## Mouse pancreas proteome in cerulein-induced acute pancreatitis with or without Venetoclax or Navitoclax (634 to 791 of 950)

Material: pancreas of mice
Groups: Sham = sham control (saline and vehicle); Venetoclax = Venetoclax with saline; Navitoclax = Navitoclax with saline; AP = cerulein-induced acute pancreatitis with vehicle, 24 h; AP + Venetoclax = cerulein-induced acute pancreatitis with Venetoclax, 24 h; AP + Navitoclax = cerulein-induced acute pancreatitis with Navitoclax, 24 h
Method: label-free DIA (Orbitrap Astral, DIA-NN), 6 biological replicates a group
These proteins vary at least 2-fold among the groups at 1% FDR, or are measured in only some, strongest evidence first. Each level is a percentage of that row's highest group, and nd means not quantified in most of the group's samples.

| Gene name | Description | Sham | Venetoclax | Navitoclax | AP | AP + Venetoclax | AP + Navitoclax |
| --- | --- | --- | --- | --- | --- | --- | --- |
| Tmem176b | Transmembrane protein 176B | 47 | 75 | 80 | 89 | 96 | 100 |
| Q3UE31 | Uncharacterized protein KIAA0930 homolog | 42 | 67 | 77 | 84 | 100 | 90 |
| Arhgef38 | Rho guanine nucleotide exchange factor 38 | 34 | 51 | 100 | 55 | 69 | 70 |
| Hexa | Beta-hexosaminidase subunit alpha | 43 | 65 | 98 | 93 | 100 | 100 |
| Ankrd10 | Ankyrin repeat domain-containing protein 10 | 41 | 49 | 66 | 100 | 75 | 76 |
| Cyba | Cytochrome b-245 light chain | nd | 28 | 51 | 52 | 84 | 100 |
| Tgfbr3 | Transforming growth factor beta receptor type 3 | 42 | 53 | 82 | 65 | 72 | 100 |
| Iglc1 | Immunoglobulin lambda constant 1 | 21 | 24 | 49 | 24 | 98 | 100 |
| Cyp4f3 | Cytochrome P450 4F3 | nd | 32 | 49 | 82 | 98 | 100 |
| Alas1 | 5-aminolevulinate synthase, non-specific, mitochondrial | nd | 71 | nd | 44 | 100 | 40 |
| Kdelr2 | ER lumen protein-retaining receptor 2 | 38 | 44 | 40 | 86 | 91 | 100 |
| Serpine2 | Glia-derived nexin | 50 | 55 | 58 | 84 | 90 | 100 |
| Sdhaf3 | Succinate dehydrogenase assembly factor 3, mitochondrial | 100 | 93 | 84 | 54 | 41 | 61 |
| Cyp4v2 | Cytochrome P450 4V2 | 51 | 46 | 56 | 73 | 82 | 100 |
| Fam174b | Membrane protein FAM174B | 100 | 88 | 77 | 64 | 48 | 61 |
| Igkv6-32 | Immunoglobulin kappa variable 6-32 | 23 | 33 | 44 | 54 | 66 | 100 |
| Ddb2 | DNA damage-binding protein 2 | 43 | 40 | 44 | 100 | 87 | 87 |
| Crispld2 | Cysteine-rich secretory protein LCCL domain-containing 2 | nd | 37 | 45 | 54 | 55 | 100 |
| Ighv7-3 | Immunoglobulin heavy variable 7-3 | 34 | 39 | 63 | 62 | 77 | 100 |
| Mboat7 | Membrane-bound acylglycerophosphatidylinositol O-acyltransferase MBOAT7 | 50 | 37 | 42 | 88 | 100 | 94 |
| Ccdc107 | Coiled-coil domain-containing protein 107 | nd | nd | 49 | 84 | 78 | 100 |
| Lrrc25 | Leucine-rich repeat-containing protein 25 | 28 | 49 | 90 | 46 | 100 | 83 |
| Grtp1 | Growth hormone-regulated TBC protein 1 | 100 | 80 | 78 | 59 | 49 | 41 |
| Igfbp4 | Insulin-like growth factor-binding protein 4 | 33 | 44 | 79 | 53 | 86 | 100 |
| Igkv5-39 | Immunoglobulin kappa variable 5-39 | 19 | 21 | 35 | 45 | 100 | 98 |
| Gsdmd | Gasdermin-D | 34 | 58 | 94 | 87 | 95 | 100 |
| Rhog | Rho-related GTP-binding protein RhoG | 50 | 59 | 64 | 89 | 100 | 93 |
| Fcgr2 | Low affinity immunoglobulin gamma Fc region receptor II | 36 | 76 | 84 | 54 | 100 | 79 |
| Rab32 | Ras-related protein Rab-32 | 36 | 54 | 73 | 81 | 84 | 100 |
| Morc3 | MORC family CW-type zinc finger protein 3 | 45 | 53 | 77 | 77 | 100 | 91 |
| Herpud2 | Homocysteine-responsive endoplasmic reticulum-resident ubiquitin-like domain member 2 protein | 49 | 52 | 65 | 92 | 88 | 100 |
| Ndufv3 | NADH dehydrogenase [ubiquinone] flavoprotein 3, mitochondrial | 95 | 100 | 87 | 59 | 45 | 45 |
| Ugt1a7 | UDP-glucuronosyltransferase 1A7 | 30 | 43 | 84 | 63 | 96 | 100 |
| Adgre5 | Adhesion G protein-coupled receptor E5 | 36 | 54 | 78 | 88 | 89 | 100 |
| Mcm2 | DNA replication licensing factor MCM2 | 40 | 50 | 75 | 64 | 81 | 100 |
| Mad2l1 | Mitotic spindle assembly checkpoint protein MAD2A | 44 | 52 | 77 | 67 | 82 | 100 |
| Gpx7 | Glutathione peroxidase 7 | 33 | 48 | 97 | 50 | 79 | 100 |
| Tnip1 | TNFAIP3-interacting protein 1 | 48 | 53 | 62 | 75 | 80 | 100 |
| Klf13 | Krueppel-like factor 13 | 50 | 46 | 65 | 74 | 76 | 100 |
| Mcm4 | DNA replication licensing factor MCM4 | 37 | 49 | 73 | 63 | 80 | 100 |
| Pld1 | Phospholipase D1 | 49 | 73 | 91 | 77 | 99 | 100 |
| Igkv6-23 | Immunoglobulin kappa variable 6-23 | 29 | 35 | 66 | 80 | 100 | 86 |
| Slc2a3 | Solute carrier family 2, facilitated glucose transporter member 3 | 33 | 55 | 68 | 59 | 100 | 98 |
| Mcm3 | DNA replication licensing factor MCM3 | 37 | 50 | 75 | 61 | 74 | 100 |
| Chchd10 | Coiled-coil-helix-coiled-coil-helix domain containing 10 | 94 | 100 | 62 | 44 | 35 | 48 |
| Elmo1 | Engulfment and cell motility protein 1 | 37 | 54 | 74 | 100 | 79 | 91 |
| Cd48 | CD48 antigen | 30 | 45 | 66 | 100 | 79 | 69 |
| Tpd52l1 | Tumor protein D53 | 100 | 85 | 74 | 57 | 51 | 46 |
| Reg2 | Lithostathine-2 | 29 | 51 | 66 | 55 | 100 | 57 |
| Casp1 | Caspase-1 | 32 | 51 | 86 | 100 | 87 | 100 |
| Specc1 | Cytospin-B | 41 | 51 | 57 | 59 | 82 | 100 |
| Nucb2 | Nucleobindin-2 | 100 | 89 | 53 | 47 | 30 | 29 |
| Prtn3 | Myeloblastin | nd | 41 | 53 | 27 | 82 | 100 |
| Inf2 | Inverted formin-2 | 49 | 55 | 55 | 85 | 95 | 100 |
| Robo4 | Roundabout homolog 4 | 29 | 100 | 36 | 46 | 61 | 35 |
| Ogfr | Opioid growth factor receptor | 48 | 68 | 75 | 67 | 100 | 74 |
| Mmp8 | Neutrophil collagenase | nd | 34 | 46 | 26 | 73 | 100 |
| Stk10 | Serine/threonine-protein kinase 10 | 37 | 59 | 79 | 100 | 90 | 89 |
| Mat1a | S-adenosylmethionine synthase isoform type-1 | 100 | 79 | 77 | 68 | 47 | 43 |
| Ralgps2 | Ras-specific guanine nucleotide-releasing factor RalGPS2 | 54 | 48 | 64 | 87 | 93 | 100 |
| Rab8b | Ras-related protein Rab-8B | 44 | 57 | 71 | 87 | 91 | 100 |
| Syk | Tyrosine-protein kinase SYK | 31 | 48 | 75 | 100 | 78 | 91 |
| Ifi27l2b | Interferon alpha-inducible protein 27-like protein 2B | 26 | 100 | 83 | nd | 92 | 69 |
| Igkv12-44 | Immunoglobulin kappa variable 12-44 | 21 | 32 | 47 | 44 | 73 | 100 |
| Dok2 | Docking protein 2 | 38 | 67 | 92 | 62 | 100 | 100 |
| Mcm7 | DNA replication licensing factor MCM7 | 37 | 50 | 74 | 64 | 77 | 100 |
| Fkbp10 | Peptidyl-prolyl cis-trans isomerase FKBP10 | 34 | 49 | 100 | 41 | 73 | 93 |
| Fut11 | GDP-fucose protein O-fucosyltransferase 4 | 41 | 60 | 82 | 75 | 80 | 100 |
| Pigu | GPI-anchor transamidase component PIGU | 36 | 40 | 35 | 97 | 91 | 100 |
| Golm1 | Golgi membrane protein 1 | 36 | 46 | 77 | 65 | 100 | 93 |
| Dctn2 | Dynactin subunit 2 | 95 | 100 | 91 | 62 | 64 | 50 |
| Papss2 | Bifunctional 3'-phosphoadenosine 5'-phosphosulfate synthase 2 | 45 | 58 | 78 | 72 | 90 | 100 |
| Nenf | Neudesin | 82 | 100 | 98 | 51 | 47 | 43 |
| Slc7a11 | Cystine/glutamate transporter | 78 | 61 | 44 | 100 | 59 | 78 |
| Cpn1 | Carboxypeptidase N catalytic chain | 44 | 55 | 70 | 71 | 77 | 100 |
| Aen | Apoptosis-enhancing nuclease | 41 | nd | 96 | 90 | 97 | 100 |
| Ighm | Immunoglobulin heavy constant mu | 29 | 42 | 60 | 62 | 100 | 88 |
| Mospd3 | Motile sperm domain-containing protein 3 | 100 | 81 | 65 | 55 | 51 | 45 |
| Adar | Double-stranded RNA-specific adenosine deaminase | 43 | 60 | 62 | 63 | 100 | 82 |
| Vipr2 | Vasoactive intestinal polypeptide receptor 2 | 99 | 100 | 89 | 62 | 52 | 44 |
| Crtap | Cartilage-associated protein | 33 | 43 | 85 | 46 | 76 | 100 |
| Ighv10-1 | Immunoglobulin heavy variable 10-1 | 24 | nd | 43 | 60 | 73 | 100 |
| Aqp12 | Aquaporin-12 | 100 | 92 | 44 | nd | nd | nd |
| Mup21 | Major urinary protein 21 | 29 | 40 | 47 | 66 | 48 | 100 |
| Rftn2 | Raftlin-2 | 100 | 86 | 90 | 70 | 57 | 39 |
| Dock8 | Dedicator of cytokinesis protein 8 | 38 | 55 | 72 | 99 | 94 | 100 |
| Oasl1 | 2'-5'-oligoadenylate synthase-like protein 1 | nd | 46 | 60 | 30 | 100 | 59 |
| Lpgat1 | Acyl-CoA:lysophosphatidylglycerol acyltransferase 1 | 46 | 52 | 52 | 90 | 97 | 100 |
| Mcemp1 | Mast cell-expressed membrane protein 1 | nd | 47 | 45 | 30 | 74 | 100 |
| Ikbip | Inhibitor of nuclear factor kappa-B kinase-interacting protein | 43 | 58 | 81 | 56 | 91 | 100 |
| Mtcl1 | Microtubule cross-linking factor 1 | 100 | 53 | 48 | 38 | nd | 23 |
| Lmf2 | Lipase maturation factor 2 | 47 | 43 | 39 | 88 | 100 | 91 |
| Eapp | E2F-associated phosphoprotein | 55 | 47 | 58 | 97 | 100 | 91 |
| P06344 | H-2 class II histocompatibility antigen, A-U beta chain | 39 | 30 | 39 | 100 | 39 | 34 |
| H2-Q4 | Histocompatibility 2, Q region locus 4 | 35 | 54 | 56 | 72 | 100 | 77 |
| Hsd17b4 | Peroxisomal multifunctional enzyme type 2 | 50 | 65 | 78 | 85 | 87 | 100 |
| Cpne2 | Copine-2 | 42 | 60 | 79 | 71 | 85 | 100 |
| Ripk3 | Receptor-interacting serine/threonine-protein kinase 3 | 27 | 28 | 60 | 48 | 73 | 100 |
| Serpina7 | Thyroxine-binding globulin | 33 | 42 | 61 | 66 | 100 | 71 |
| Pirb | Paired immunoglobulin-like receptor B | 34 | 57 | 83 | 59 | 97 | 100 |
| Fgr | Tyrosine-protein kinase Fgr | nd | 40 | 53 | 57 | 81 | 100 |
| Gjb2 | Gap junction beta-2 protein | 100 | 66 | 34 | 81 | 55 | 60 |
| Irs2 | Insulin receptor substrate 2 | 40 | 61 | 42 | 76 | 84 | 100 |
| Xaf1 | XIAP-associated factor 1 | nd | 29 | 46 | 38 | 100 | 40 |
| Speg | Striated muscle-specific serine/threonine-protein kinase | 40 | 37 | 55 | 72 | 85 | 100 |
| Plp2 | Proteolipid protein 2 | 36 | 31 | 29 | 85 | 68 | 100 |
| Etfrf1 | Electron transfer flavoprotein regulatory factor 1 | 100 | 83 | 70 | 58 | 50 | 61 |
| Slc35b1 | Solute carrier family 35 member B1 | 43 | 43 | 37 | 79 | 71 | 100 |
| Eif2ak2 | Interferon-induced, double-stranded RNA-activated protein kinase | 47 | 68 | 74 | 55 | 100 | 72 |
| Ighv6-3 | Immunoglobulin heavy variable 6-3 | 40 | 28 | 46 | 44 | 67 | 100 |
| Mcm6 | DNA replication licensing factor MCM6 | 40 | 52 | 79 | 66 | 81 | 100 |
| Ighg2b | Immunoglobulin heavy constant gamma 2B | 28 | 38 | 54 | 71 | 100 | 97 |
| Col4a2 | Collagen alpha-2(IV) chain | 28 | 37 | 51 | 76 | 100 | 86 |
| Napsa | Napsin-A | nd | 32 | 63 | 77 | 100 | 78 |
| Lcp1 | Plastin-2 | 38 | 67 | 90 | 100 | 92 | 97 |
| Klk1b3 | Kallikrein 1-related peptidase b3 | nd | 38 | 57 | 70 | 84 | 100 |
| Padi4 | Protein-arginine deiminase type-4 | 30 | 53 | 85 | 59 | 89 | 100 |
| Smc4 | Structural maintenance of chromosomes protein 4 | 40 | 50 | 73 | 61 | 84 | 100 |
| Brix1 | Ribosome biogenesis protein BRX1 homolog | 52 | 47 | 52 | 92 | 94 | 100 |
| Emilin2 | EMILIN-2 | 29 | 47 | 90 | 40 | 76 | 100 |
| Apoa2 | Apolipoprotein A-II | 31 | 33 | 61 | 100 | 39 | 57 |
| Pm20d2 | Xaa-Arg dipeptidase | 100 | 77 | 76 | 70 | 49 | 44 |
| Prcp | Lysosomal Pro-X carboxypeptidase | 43 | 72 | 97 | 97 | 100 | 88 |
| Klk1b4 | Kallikrein 1-related peptidase-like b4 | 35 | 45 | 71 | 63 | 93 | 100 |
| Cyth4 | Cytohesin-4 | 45 | 52 | 71 | 74 | 100 | 91 |
| Uba7 | Ubiquitin-like modifier-activating enzyme 7 | 42 | 62 | 79 | 77 | 100 | 68 |
| C1s1 | Complement C1s-1 subcomponent | 43 | 69 | 89 | 87 | 91 | 100 |
| Bdh2 | Dehydrogenase/reductase SDR family member 6 | 91 | 62 | 100 | 74 | 51 | 33 |
| Lzts3 | Leucine zipper putative tumor suppressor 3 | 100 | 87 | 82 | 59 | 57 | 44 |
| Bag4 | BAG family molecular chaperone regulator 4 | 96 | 78 | 100 | 56 | 37 | 70 |
| Rpl15 | Large ribosomal subunit protein eL15 | 51 | 50 | 48 | 100 | 100 | 98 |
| Ms4a6c | Membrane-spanning 4-domains subfamily A member 6C | nd | 31 | 45 | 43 | 100 | 75 |
| Renbp | N-acylglucosamine 2-epimerase | 37 | 54 | 75 | 100 | 80 | 90 |
| Arhgap25 | Rho GTPase-activating protein 25 | 33 | 58 | 84 | 97 | 90 | 100 |
| Pla2g7 | Platelet-activating factor acetylhydrolase | nd | 40 | 61 | 59 | 88 | 100 |
| Btd | Biotinidase | 43 | 49 | 70 | 78 | 100 | 89 |
| Pltp | Phospholipid transfer protein | 43 | 57 | 79 | 97 | 92 | 100 |
| Hgsnat | Heparan-alpha-glucosaminide N-acetyltransferase | 46 | 56 | 53 | 84 | 100 | 82 |
| Atf6b | Cyclic AMP-dependent transcription factor ATF-6 beta | 54 | 46 | 48 | 65 | 73 | 100 |
| Fxn | Frataxin, mitochondrial | 100 | 99 | 89 | 59 | 60 | 50 |
| Rft1 | Man(5)GlcNAc(2)-PP-dolichol translocation protein RFT1 | 57 | 48 | 47 | 92 | 100 | 97 |
| Flna | Filamin-A | 41 | 58 | 90 | 87 | 87 | 100 |
| Aif1 | Allograft inflammatory factor 1 | 31 | 55 | 94 | 100 | 96 | 70 |
| Agpat3 | 1-acyl-sn-glycerol-3-phosphate acyltransferase gamma | 59 | 52 | 48 | 87 | 99 | 100 |
| Hck | Tyrosine-protein kinase HCK | 37 | 51 | 75 | 75 | 100 | 83 |
| Alg13 | UDP-N-acetylglucosamine transferase subunit ALG13 | 96 | 90 | 47 | 100 | 69 | 45 |
| Dpagt1 | UDP-N-acetylglucosamine--dolichyl-phosphate N-acetylglucosaminephosphotransferase | 54 | 50 | 45 | 91 | 100 | 92 |
| Pla2g15 | Lysosomal phospholipase A and acyltransferase | 47 | 60 | 80 | 68 | 100 | 98 |
| B2m | Beta-2-microglobulin | 42 | 62 | 82 | 96 | 100 | 95 |
| Kdelr3 | ER lumen protein-retaining receptor 3 | 46 | 45 | 52 | 92 | 82 | 100 |
| Dhtkd1 | 2-oxoadipate dehydrogenase complex component E1 | 100 | 80 | 78 | nd | nd | 42 |
| Tmem168 | Transmembrane protein 168 | 54 | 50 | 50 | 95 | 100 | 97 |
| Mrc1 | Macrophage mannose receptor 1 | 46 | 75 | 96 | 52 | 100 | 95 |
| Gcsh | Glycine cleavage system H protein, mitochondrial | 98 | 100 | 65 | 52 | 57 | 47 |
| Alg14 | UDP-N-acetylglucosamine transferase subunit ALG14 | 100 | 93 | 45 | 97 | 97 | 69 |
| Raet1e | Retinoic acid early-inducible protein 1-epsilon | 59 | 54 | 44 | 78 | 95 | 100 |
| Oasl2 | 2'-5'-oligoadenylate synthase-like protein 2 | nd | 49 | 56 | 29 | 100 | 53 |
| Marcksl1 | MARCKS-related protein | 36 | 69 | 100 | 83 | 83 | 85 |